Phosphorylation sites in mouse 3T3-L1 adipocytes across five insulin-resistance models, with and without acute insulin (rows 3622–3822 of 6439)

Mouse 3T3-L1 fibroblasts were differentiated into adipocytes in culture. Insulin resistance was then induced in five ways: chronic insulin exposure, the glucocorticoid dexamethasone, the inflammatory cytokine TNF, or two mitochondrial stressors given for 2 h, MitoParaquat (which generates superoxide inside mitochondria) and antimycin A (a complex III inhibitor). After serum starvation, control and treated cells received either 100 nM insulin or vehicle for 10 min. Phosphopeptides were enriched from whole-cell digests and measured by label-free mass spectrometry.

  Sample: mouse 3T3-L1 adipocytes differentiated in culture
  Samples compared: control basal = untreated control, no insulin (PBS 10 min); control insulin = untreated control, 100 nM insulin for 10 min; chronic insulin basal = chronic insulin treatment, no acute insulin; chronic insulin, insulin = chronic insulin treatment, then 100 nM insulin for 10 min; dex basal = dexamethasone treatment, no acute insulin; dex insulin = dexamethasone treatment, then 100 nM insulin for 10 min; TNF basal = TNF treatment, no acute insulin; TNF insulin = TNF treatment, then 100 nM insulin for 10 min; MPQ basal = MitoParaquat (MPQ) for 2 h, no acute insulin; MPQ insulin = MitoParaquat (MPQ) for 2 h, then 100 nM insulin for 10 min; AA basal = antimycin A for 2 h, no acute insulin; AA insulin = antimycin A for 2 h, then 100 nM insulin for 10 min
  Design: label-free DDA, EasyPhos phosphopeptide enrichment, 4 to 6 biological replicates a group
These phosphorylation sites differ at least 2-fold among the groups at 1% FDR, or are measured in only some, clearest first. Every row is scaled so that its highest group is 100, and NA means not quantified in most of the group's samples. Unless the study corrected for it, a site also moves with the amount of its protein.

symbol	site	accession	description	control basal	control insulin	chronic insulin basal	chronic insulin, insulin	dex basal	dex insulin	TNF basal	TNF insulin	MPQ basal	MPQ insulin	AA basal	AA insulin
Hspe1	S57	Q64433	10 kDa heat shock protein, mitochondrial	51	43	46	52	100	80	54	41	48	55	53	46
Irs1	S1097	P35569	Insulin receptor substrate 1	80	95	34	38	48	51	73	82	92	100	72	97
Acly	S653	Q91V92	ATP-citrate synthase	94	100	61	55	36	36	39	49	92	75	75	91
Prpf31	T455	Q8CCF0	U4/U6 small nuclear ribonucleoprotein Prp31	34	30	35	31	86	100	54	47	41	26	47	39
Srrm2	S882	Q8BTI8	Serine/arginine repetitive matrix protein 2	73	54	52	37	100	76	62	46	65	62	74	72
Wnk4	S128	Q80UE6	Serine/threonine-protein kinase WNK4	36	23	NA	NA	81	100	14	NA	72	18	46	43
Map4	T847	P27546	Microtubule-associated protein 4	54	41	84	100	43	34	91	68	58	59	62	57
Ahnak	S3088	E9Q616	AHNAK nucleoprotein	53	35	69	86	100	45	55	57	47	37	44	37
Cdc23	S578	Q8BGZ4	Cell division cycle protein 23 homolog	NA	NA	10	10	10	21	32	100	63	58	12	NA
Ptma	T13	P26350	Prothymosin alpha	18	7	NA	NA	50	24	NA	100	NA	NA	31	27
C2cd2l	T670	Q80X80	Phospholipid transfer protein C2CD2L	12	NA	4	NA	53	64	NA	NA	100	79	NA	NA
Pcm1	S1855	Q9R0L6	Pericentriolar material 1 protein	55	44	94	100	88	68	88	72	64	61	73	58
Gapdh	S23	P16858	Glyceraldehyde-3-phosphate dehydrogenase	67	76	100	94	61	69	37	36	52	55	60	54
Bcl9l	S116	Q67FY2	B-cell CLL/lymphoma 9-like protein	42	35	100	66	83	40	50	38	47	33	33	35
Dclk1	T354	Q9JLM8	Serine/threonine-protein kinase DCLK1	45	56	27	22	42	42	98	100	28	54	66	61
Armc1	S6	Q9D7A8	Armadillo repeat-containing protein 1	NA	NA	NA	NA	100	87	NA	NA	NA	19	NA	NA
Alkbh5	Y72	Q3TSG4	RNA demethylase ALKBH5	43	60	100	94	75	74	43	40	52	44	56	51
Irs2	S343 and/or T347	P81122	Insulin receptor substrate 2	NA	70	NA	NA	NA	100	NA	25	NA	42	NA	11
Cast	T309	P51125	Calpastatin	23	NA	15	21	22	72	26	36	24	100	25	41
Srrm2	T877	Q8BTI8	Serine/arginine repetitive matrix protein 2	73	53	52	37	100	76	62	46	65	62	74	72
Ssh1	S889	Q76I79	Protein phosphatase Slingshot homolog 1	70	68	83	81	47	51	100	89	63	60	62	60
Cdv3	S51	Q4VAA2	Protein CDV3	37	30	55	59	42	33	100	85	50	51	50	42
Tmem184b	S384	Q8BG09	Transmembrane protein 184B	86	59	85	33	20	NA	50	37	93	37	100	74
Rgcc	S97	Q9DBX1	Regulator of cell cycle RGCC	55	82	59	75	54	100	37	75	44	95	49	68
Mcmbp	S167	Q8R3C0	Mini-chromosome maintenance complex-binding protein	NA	23	NA	NA	NA	100	NA	NA	NA	19	NA	NA
Eif4g2	T507	Q62448	Eukaryotic translation initiation factor 4 gamma 2	93	59	84	100	74	74	79	71	75	54	51	39
Snap23	S110	O09044	Synaptosomal-associated protein 23	19	15	100	68	28	15	39	NA	52	16	26	NA
MGI:1916649	S115	Q8K207	Uncharacterized protein C1orf21 homolog	38	37	96	100	58	41	44	45	48	45	50	42
Prkd3	S734	Q8K1Y2	Serine/threonine-protein kinase D3	NA	26	NA	NA	100	79	29	27	NA	NA	66	67
Map1a	S319 and/or S322	Q9QYR6	Microtubule-associated protein 1A	71	62	81	100	34	36	92	87	78	96	93	86
Znf423	S622	Q80TS5	Zinc finger protein 423	91	100	47	33	27	32	40	35	94	69	95	75
Fxr1	S523	Q61584	RNA-binding protein FXR1	81	NA	17	10	100	67	89	46	82	NA	25	NA
Kif1b	S1659	Q60575	Kinesin-like protein KIF1B	100	77	41	42	45	41	39	39	82	65	69	67
Cdk12	S422	Q14AX6	Cyclin-dependent kinase 12	100	82	79	63	78	69	29	19	96	80	82	66
Fat1	S4297	A0A1L1SQU7	FAT atypical cadherin 1	60	77	76	76	41	38	91	100	79	90	89	81
Dmxl1	T1256	Q6PNC0	DmX-like protein 1	58	100	NA	12	50	28	NA	NA	33	21	NA	NA
Frs2	T455	Q8C180	Fibroblast growth factor receptor substrate 2	74	NA	74	47	72	NA	100	NA	62	NA	75	46
Lmna	S107	P48678	Prelamin-A/C	49	53	58	51	100	90	61	58	49	51	54	46
Trak1	S782	Q6PD31	Trafficking kinesin-binding protein 1	19	62	48	27	NA	100	NA	49	25	97	10	41
Paat	S423	Q9D2Q3	ATPase PAAT	45	100	63	68	33	51	50	79	21	78	19	58
Prr5	S372	Q812A5	Proline-rich protein 5	30	56	29	30	59	100	30	NA	25	68	26	46
Kansl1	S922	Q80TG1	KAT8 regulatory NSL complex subunit 1	82	51	71	72	100	58	85	57	78	56	71	44
Srrm2	S1630	Q8BTI8	Serine/arginine repetitive matrix protein 2	46	47	42	28	100	73	34	26	60	56	72	66
Epb41l3	S486	Q9WV92	Band 4.1-like protein 3	67	46	35	32	50	46	100	88	55	53	57	49
Trip11	S659	E9Q512	Thyroid hormone receptor interactor 11	NA	19	NA	NA	61	40	NA	21	17	21	100	84
Zfp36l1	S90	P23950	mRNA decay activator protein ZFP36L1	16	NA	15	39	49	NA	43	NA	NA	100	30	79
Mki67	S2392	E9PVX6	Proliferation marker protein Ki-67	34	NA	NA	NA	NA	NA	100	73	NA	NA	NA	16
Phka1	S986	P18826	Phosphorylase b kinase regulatory subunit alpha, skeletal muscle isoform	100	64	83	47	18	20	54	60	85	59	71	74
Phf11	S326	A6H5X4	PHD finger protein 11	NA	35	NA	NA	NA	24	97	100	NA	13	NA	21
Bcl7b	S152	Q921K9	B-cell CLL/lymphoma 7 protein family member B	45	NA	57	57	86	62	51	36	47	34	100	83
Chd4	S1537	Q6PDQ2	Chromodomain-helicase-DNA-binding protein 4	100	56	86	11	15	14	11	75	NA	47	NA	18
Hspe1	S94	Q64433	10 kDa heat shock protein, mitochondrial	39	25	29	21	100	62	30	21	44	26	35	30
Map2k1	Y300	P31938	Dual specificity mitogen-activated protein kinase kinase 1	26	89	27	46	29	100	33	60	21	70	20	47
Akt2	S474	Q60823	RAC-beta serine/threonine-protein kinase	NA	100	NA	NA	NA	61	NA	43	NA	88	NA	50
Bcr	S236	Q6PAJ1	Breakpoint cluster region protein	NA	100	14	NA	16	72	NA	54	NA	64	15	NA
Bsdc1	S371	Q80Y55	BSD domain-containing protein 1	65	44	100	79	34	21	79	64	73	30	63	42
Armc1	S3	Q9D7A8	Armadillo repeat-containing protein 1	NA	15	NA	NA	NA	NA	NA	NA	NA	NA	100	NA
Clasp1	S1088	Q80TV8	CLIP-associating protein 1	89	35	84	65	30	NA	100	60	83	37	54	21
Prrc2c	S1894	Q3TLH4	Protein PRRC2C	45	69	32	34	56	100	53	70	43	79	27	55
Zc3h6	Y450	Q8BYK8	Zinc finger CCCH domain-containing protein 6	43	39	49	35	100	90	46	38	57	42	66	47
Fam13a	S558	Q8BGI4	Protein FAM13A	84	54	73	74	100	97	47	34	93	76	59	43
Ric1	T991	Q69ZJ7	Guanine nucleotide exchange factor subunit RIC1	100	39	49	60	58	25	53	32	77	22	62	53
Trim25	S401	Q61510	E3 ubiquitin/ISG15 ligase TRIM25	NA	NA	NA	63	9	85	100	NA	NA	NA	NA	NA
Tns2	S120	Q8CGB6	Tensin-2	60	100	15	35	44	66	20	68	32	68	38	53
Calu	T65	O35887	Calumenin	49	49	100	97	37	NA	43	35	65	67	56	59
Pacsin3	S354	Q99JB8	Protein kinase C and casein kinase II substrate protein 3	25	NA	39	28	100	54	25	19	25	30	41	26
Htatsf1	S621	Q8BGC0	17S U2 SnRNP complex component HTATSF1	56	54	37	43	100	91	86	70	56	59	71	64
Tns2	Y838	Q8CGB6	Tensin-2	39	78	18	16	83	100	25	57	34	52	36	43
Rap1a/Rap1b	Y40	P62835	Ras-related protein Rap-1A	58	53	64	67	32	29	100	89	62	NA	65	64
Stk39	T366	Q9Z1W9	STE20/SPS1-related proline-alanine-rich protein kinase	93	82	100	99	36	32	57	51	76	78	88	69
Lima1	S488	Q9ERG0	LIM domain and actin-binding protein 1	53	58	71	70	45	41	100	79	46	49	49	44
Alkbh5	T387	Q3TSG4	RNA demethylase ALKBH5	56	45	81	34	100	NA	43	11	33	22	26	18
Lmna	S12	P48678	Prelamin-A/C	33	43	41	41	86	100	40	46	30	38	42	55
Vim	S214	P20152	Vimentin	43	36	45	42	100	73	73	56	45	43	57	38
Eps15	S816	P42567	Epidermal growth factor receptor substrate 15	56	62	92	100	47	51	74	69	52	61	53	54
Arid3a	S127	Q62431	AT-rich interactive domain-containing protein 3A	34	24	NA	NA	92	100	20	22	NA	NA	NA	31
Map4k4	T822	P97820	Mitogen-activated protein kinase kinase kinase kinase 4	88	49	NA	100	39	17	79	49	87	74	64	56
Etv6	T18	P97360	Transcription factor ETV6	40	52	73	82	51	71	100	78	40	47	35	62
Srrm2	S2084	Q8BTI8	Serine/arginine repetitive matrix protein 2	61	50	56	47	100	71	59	42	63	53	55	57
Ganc	S822	Q8BVW0	Neutral alpha-glucosidase C	100	72	56	21	17	12	31	40	97	81	75	52
Zc3hc1	S328	Q80YV2	Zinc finger C3HC-type protein 1	52	100	NA	NA	39	70	68	85	34	73	32	55
Cdkn1b	S106	P46414	Cyclin-dependent kinase inhibitor 1B	NA	NA	NA	NA	100	63	NA	98	NA	12	NA	82
Hsf1	S326	P38532	Heat shock factor protein 1	31	34	18	34	37	100	42	58	24	51	28	33
Maco1	S332	Q7TQE6	Macoilin	100	85	83	83	50	39	59	61	94	69	83	85
Specc1	S368	Q5SXY1	Cytospin-B	12	NA	100	32	NA	NA	NA	NA	NA	NA	NA	25
Ube3b	S420	Q9ES34	Ubiquitin-protein ligase E3B	55	NA	33	41	34	68	27	91	48	100	40	84
Vgll4	S58	Q80V24	Transcription cofactor vestigial-like protein 4	12	72	14	21	23	47	22	48	20	100	20	57
Ranbp2	S2127	Q9ERU9	E3 SUMO-protein ligase RanBP2	41	44	71	78	100	31	38	84	48	24	63	12
Sorbs1	S1209	Q62417	Sorbin and SH3 domain-containing protein 1	54	80	83	100	76	83	53	50	49	70	52	59
Irs1	Y983	P35569	Insulin receptor substrate 1	NA	67	NA	30	NA	71	NA	NA	NA	100	NA	68
Tnks1bp1	S807	P58871	182 kDa tankyrase-1-binding protein	61	50	91	100	55	45	74	60	66	54	53	40
Smarca2	S1382	Q6DIC0	SWI/SNF-related matrix-associated actin-dependent regulator of chromatin subfamily A member 2	70	58	69	70	52	44	100	81	77	72	84	73
Mapkapk5	Y189	O54992	MAP kinase-activated protein kinase 5	86	91	18	NA	100	82	24	59	84	67	44	60
Mycbp2	S2861	Q7TPH6	E3 ubiquitin-protein ligase MYCBP2	100	65	58	50	37	34	78	85	91	54	74	67
Rps6ka3	S715	P18654	Ribosomal protein S6 kinase alpha-3	78	100	44	61	31	51	46	76	62	80	56	77
Aftph	S151	Q80WT5	Aftiphilin	64	51	100	100	52	42	85	71	71	69	76	63
Parva	S28	Q9EPC1	Alpha-parvin	NA	21	24	19	100	60	12	NA	NA	20	82	9
Tle3	T333	Q08122	Transducin-like enhancer protein 3	59	45	100	89	56	55	48	34	46	36	33	26
Dennd1a	T519	Q8K382	DENN domain-containing protein 1A	NA	100	12	10	80	54	35	61	71	94	53	44
Pvr	S381	Q8K094	Poliovirus receptor	45	40	90	100	71	51	40	38	53	51	56	38
Znf106	S1041	O88466	Zinc finger protein 106	100	50	92	78	95	63	81	56	100	34	90	69
H1-2	S2	P15864	Histone H1.2	72	55	49	35	100	91	84	59	48	51	54	47
Map3k1	S517	P53349	Mitogen-activated protein kinase kinase kinase 1	34	100	NA	21	NA	35	25	59	NA	70	NA	64
Rps10	Y12	P63325	Small ribosomal subunit protein eS10	52	44	91	100	58	58	56	43	43	38	36	30
Ttc7a	S648	Q8BGB2	Tetratricopeptide repeat protein 7A	77	69	42	31	92	100	45	57	70	59	67	71
Phf2	Y898	Q9WTU0	Lysine-specific demethylase PHF2	32	100	44	44	41	77	58	79	27	75	30	68
Btf3l4	S153	Q9CQH7	Transcription factor BTF3 homolog 4	47	41	42	54	100	69	66	49	57	55	69	51
Gprin3	T646	Q8BWS5	G protein-regulated inducer of neurite outgrowth 3	56	28	65	29	50	34	56	29	79	63	100	46
Fam13a	S308	Q8BGI4	Protein FAM13A	40	34	25	30	82	100	13	17	52	59	35	35
Tbc1d10b	S644	Q8BHL3	TBC1 domain family member 10B	100	53	NA	22	61	56	51	40	78	36	53	55
Kars1	S592	Q99MN1	Lysine--tRNA ligase	NA	19	NA	49	NA	NA	81	100	19	NA	NA	NA
Pxn	S340	Q8VI36	Paxillin	39	39	44	37	100	93	78	70	43	43	83	57
Nufip2	Y219	Q5F2E7	FMR1-interacting protein NUFIP2	53	15	100	67	90	25	82	NA	86	18	55	22
Myo9a	S1243	Q8C170	Unconventional myosin-IXa	94	100	59	40	35	39	54	53	84	74	53	71
Slc33a1	S42	Q99J27	Acetyl-coenzyme A transporter 1	100	42	54	37	49	34	58	39	91	47	54	38
Gripap1	S616	Q8VD04	GRIP1-associated protein 1	31	100	24	45	23	69	52	84	26	80	19	73
Chd4	T1570	Q6PDQ2	Chromodomain-helicase-DNA-binding protein 4	NA	NA	25	30	10	13	54	100	47	40	33	47
Samd4b	S587	Q80XS6	Protein Smaug homolog 2	NA	100	NA	23	NA	NA	NA	62	NA	NA	NA	41
Ociad1	S211	Q9CRD0	OCIA domain-containing protein 1	68	61	NA	NA	51	55	89	100	50	68	28	30
Dclk1	S352	Q9JLM8	Serine/threonine-protein kinase DCLK1	49	47	44	43	35	33	88	100	47	39	45	44
Cep170b	S709	Q80U49	Centrosomal protein of 170 kDa protein B	60	28	56	49	55	45	100	71	61	40	53	40
Hivep2	T812	Q3UHF7	Transcription factor HIVEP2	100	40	66	68	15	18	NA	NA	NA	NA	NA	NA
Spag9	S332	Q58A65	C-Jun-amino-terminal kinase-interacting protein 4	48	36	60	48	NA	16	100	98	44	54	46	52
Wnk1	S168	P83741	Serine/threonine-protein kinase WNK1	25	72	68	100	20	NA	17	68	36	98	NA	70
Pnisr	S290	A2AJT4	Arginine/serine-rich protein PNISR	48	68	35	39	85	100	62	70	56	91	72	94
Sdf4	S93	Q61112	45 kDa calcium-binding protein	70	53	76	64	27	29	100	98	79	70	81	99
Rasa3	S809	Q60790	Ras GTPase-activating protein 3	54	97	57	58	57	77	64	100	44	66	39	65
Apbb1ip	S537	Q8R5A3	Amyloid beta A4 precursor protein-binding family B member 1-interacting protein	42	52	46	60	20	29	100	97	42	52	46	56
Lnpep	S73	Q8C129	Leucyl-cystinyl aminopeptidase	67	55	52	38	NA	NA	NA	35	92	61	100	90
Srpk1	S311	O70551	SRSF protein kinase 1	75	64	100	82	38	34	43	49	76	52	68	68
Cers4	S349 and/or S350	Q9D6J1	Ceramide synthase 4	79	100	12	16	86	80	28	39	66	49	79	92
Pabir2	S119	Q6NZE7	PABIR family member 2	47	41	35	26	21	16	100	34	46	44	73	43
Add1	T482	Q9QYC0	Alpha-adducin	57	91	NA	19	34	73	79	100	50	84	NA	79
Tbc1d5	S578	Q80XQ2	TBC1 domain family member 5	46	96	34	80	41	66	27	100	41	92	34	66
Ddx20	S569	Q9JJY4	Probable ATP-dependent RNA helicase DDX20	64	66	63	69	42	46	100	100	52	50	49	50
Gli2	S1087	Q0VGT2	Zinc finger protein GLI2	47	100	43	40	23	59	33	52	40	99	49	73
Taf6	T536	Q62311	Transcription initiation factor TFIID subunit 6	NA	49	22	NA	NA	66	9	NA	NA	100	NA	65
Itpr1	S1755	P11881	Inositol 1,4,5-trisphosphate-gated calcium channel ITPR1	100	51	46	22	85	62	58	46	96	45	62	49
Lmna	S424	P48678	Prelamin-A/C	NA	46	NA	19	4	100	NA	26	7	37	5	28
Bcl9l	S118	Q67FY2	B-cell CLL/lymphoma 9-like protein	35	58	57	100	58	79	45	91	35	89	51	61
Uvrag	S549	Q8K245	UV radiation resistance-associated protein	40	100	16	81	32	59	20	94	32	78	17	50
Tmcc3	S15	Q8R310	Transmembrane and coiled-coil domain protein 3	40	95	50	60	50	78	41	83	46	100	60	99
Aebp2	S24	Q9Z248	Zinc finger protein AEBP2	70	71	100	91	53	55	86	91	63	57	48	44
Srp72	S621	F8VQC1	Signal recognition particle subunit SRP72	100	73	67	62	71	66	33	37	79	65	71	71
Unk	S385	Q8BL48	RING finger protein unkempt homolog	42	93	45	100	54	85	41	84	45	92	40	75
Spp1	S288	P10923	Osteopontin	24	13	31	37	36	28	87	100	18	30	31	37
Kctd20	S374	Q8CDD8	BTB/POZ domain-containing protein KCTD20	43	42	44	46	89	100	59	43	44	47	56	46
Phka2	S979	Q8BWJ3	Phosphorylase b kinase regulatory subunit alpha, liver isoform	54	32	100	40	20	33	24	16	49	45	43	20
Ppp1r18	S125	Q8BQ30	Phostensin	63	60	80	100	34	27	NA	NA	83	NA	82	63
MGI:1913624	S49	Q9D7E4	UPF0449 protein C19orf25 homolog	40	100	33	45	30	57	69	85	34	100	48	65
Ccdc9b	S138	A3KGF9	Coiled-coil domain-containing protein 9B	NA	98	NA	25	NA	40	NA	NA	NA	100	NA	37
Epb41l1	S430	Q9Z2H5	Band 4.1-like protein 1	100	58	65	78	41	31	53	40	77	57	65	59
Pole4	T11	Q9CQ36	DNA polymerase epsilon subunit 4	27	29	34	38	100	82	36	32	39	32	28	26
Kmt2c	S1983	Q8BRH4	Histone-lysine N-methyltransferase 2C	37	78	35	46	70	100	35	53	42	81	37	66
Kat5	S86 and/or S90	Q8CHK4	Histone acetyltransferase KAT5	100	57	56	44	76	55	65	54	95	49	87	75
Irak2	S171	Q8CFA1	Interleukin-1 receptor-associated kinase-like 2	NA	100	NA	32	NA	93	NA	88	26	93	17	66
Myo9b	S1264	Q9QY06	Unconventional myosin-IXb	100	82	63	68	37	39	77	87	70	61	77	86
Spen	S2134	Q62504	Msx2-interacting protein	46	43	39	42	56	43	100	84	43	40	45	43
H1-2	S104	P15864	Histone H1.2	100	53	41	34	42	30	45	29	61	46	34	62
Agfg2	S160	Q80WC7	Arf-GAP domain and FG repeat-containing protein 2	NA	NA	NA	33	24	NA	NA	100	NA	NA	19	NA
Tgoln1	S218	Q62313	Trans-Golgi network integral membrane protein 1	NA	NA	NA	NA	NA	NA	NA	100	11	NA	NA	NA
Hmga2	S44	P52927	High mobility group protein HMGI-C	38	34	46	37	63	41	100	77	41	39	48	43
Mtmr2	S9	Q9Z2D1	Phosphatidylinositol-3,5-bisphosphate 3-phosphatase MTMR2	80	68	37	40	57	55	52	40	79	59	100	99
Raph1	S611	F2Z3U3	Ras association (RalGDS/AF-6) and pleckstrin homology domains 1	NA	100	NA	20	NA	96	NA	43	NA	87	NA	NA
Slc4a4	S257	O88343	Electrogenic sodium bicarbonate cotransporter 1	100	78	93	76	59	57	44	48	100	70	70	85
Mdc1	S168	Q5PSV9	Mediator of DNA damage checkpoint protein 1	50	43	58	63	78	67	100	88	54	53	57	53
Arhgap29	S561	Q8CGF1	Rho GTPase-activating protein 29	84	80	63	40	NA	28	33	78	76	100	51	87
Prune2	S2093	Q52KR3	Protein prune homolog 2	39	39	26	37	100	71	52	63	40	41	NA	NA
Tmem134	S70	Q8R0J4	Transmembrane protein 134	51	100	36	46	32	73	48	85	35	72	36	71
Ahnak	S5512	E9Q616	AHNAK nucleoprotein	79	37	90	100	77	44	99	54	92	48	79	51
Stat3	T717	P42227	Signal transducer and activator of transcription 3	16	NA	16	19	15	NA	22	100	8	NA	9	75
Taf3	S297 and/or S301	Q5HZG4	Transcription initiation factor TFIID subunit 3	56	62	36	32	100	86	74	68	55	57	41	52
Nav3	S1189	Q80TN7	Neuron navigator 3	39	19	71	43	19	NA	87	16	100	25	34	17
Rad52	S230	P43352	DNA repair protein RAD52 homolog	42	43	56	67	96	100	33	42	43	54	30	36
Lmtk2	S615	Q3TYD6	Serine/threonine-protein kinase LMTK2	28	90	19	43	NA	70	16	26	28	100	11	28
Clint1	S307	Q99KN9	Clathrin interactor 1	50	48	99	100	50	42	66	60	55	57	65	58
Prrc2c	T2625	Q3TLH4	Protein PRRC2C	87	51	100	96	98	76	93	68	87	68	59	43
Foxc2	S231	Q61850	Forkhead box protein C2	44	42	95	100	65	55	64	53	39	42	45	37
Rictor	S1176	Q6QI06	Rapamycin-insensitive companion of mTOR	24	85	14	35	27	69	51	100	63	70	28	46
Ints10	S231	Q8K2A7	Integrator complex subunit 10	53	100	48	19	28	71	44	73	38	44	30	57
Fam91a1	S671	Q3UVG3	Protein FAM91A1	60	100	45	53	30	48	50	69	39	69	39	75
Nfix	S268	P70257	Nuclear factor 1 X-type	100	47	70	63	77	37	68	37	79	37	55	38
Nbas	S1380	E9Q411	Neuroblastoma amplified sequence	NA	NA	19	NA	54	100	NA	72	NA	46	NA	61
Ssbp2	S328	Q9CYZ8	Single-stranded DNA-binding protein 2	45	66	54	55	67	100	64	94	40	57	51	61
Srrm2	S1628	Q8BTI8	Serine/arginine repetitive matrix protein 2	71	64	57	39	100	71	47	36	62	65	66	76
Ubxn7	S266	Q6P5G6	UBX domain-containing protein 7	17	19	34	32	100	38	40	44	23	23	53	48
Lrp1	T4525	Q91ZX7	Prolow-density lipoprotein receptor-related protein 1	52	67	66	76	44	43	79	100	60	70	63	68
Cdk6	S319	Q64261	Cyclin-dependent kinase 6	NA	NA	NA	NA	18	NA	NA	NA	NA	NA	81	100
Mical3	T684	Q8CJ19	[F-actin]-monooxygenase MICAL3	33	100	50	37	40	58	11	60	24	85	18	64
Tecpr1	S391	Q80VP0	Tectonin beta-propeller repeat-containing protein 1	NA	NA	NA	NA	37	22	NA	NA	NA	13	92	100
Erf	T529	P70459	ETS domain-containing transcription factor ERF	NA	100	NA	64	NA	95	45	93	NA	71	15	56
Srrm2	T841	Q8BTI8	Serine/arginine repetitive matrix protein 2	63	41	40	22	100	47	71	38	55	43	75	48
Znf608	S894	Q56A10	Zinc finger protein 608	59	44	100	95	19	NA	NA	41	54	57	60	47
Amotl2	S752	Q8K371	Angiomotin-like protein 2	47	38	82	71	100	80	72	63	62	55	67	57
Mybbp1a	S1164	Q7TPV4	Myb-binding protein 1A	37	44	20	15	19	28	95	100	28	30	26	32
Fndc3a	S203 and/or S207	Q8BX90	Fibronectin type-III domain-containing protein 3A	83	100	78	68	44	63	79	87	75	83	70	75
Ppp1r10	S313	Q80W00	Serine/threonine-protein phosphatase 1 regulatory subunit 10	48	88	51	62	67	100	63	77	43	82	46	71
Jade1	S790	Q6ZPI0	Protein Jade-1	NA	45	NA	29	12	53	NA	100	NA	NA	NA	48
Golgb1	S664	E9PVZ8	Golgin B1	45	84	67	82	65	86	79	100	43	86	42	73
Wnk1	S1973	P83741	Serine/threonine-protein kinase WNK1	53	88	71	79	50	77	92	100	49	84	35	53
Inpp5f	S908	Q8CDA1	Phosphatidylinositide phosphatase SAC2	40	39	19	NA	35	51	30	NA	35	43	84	100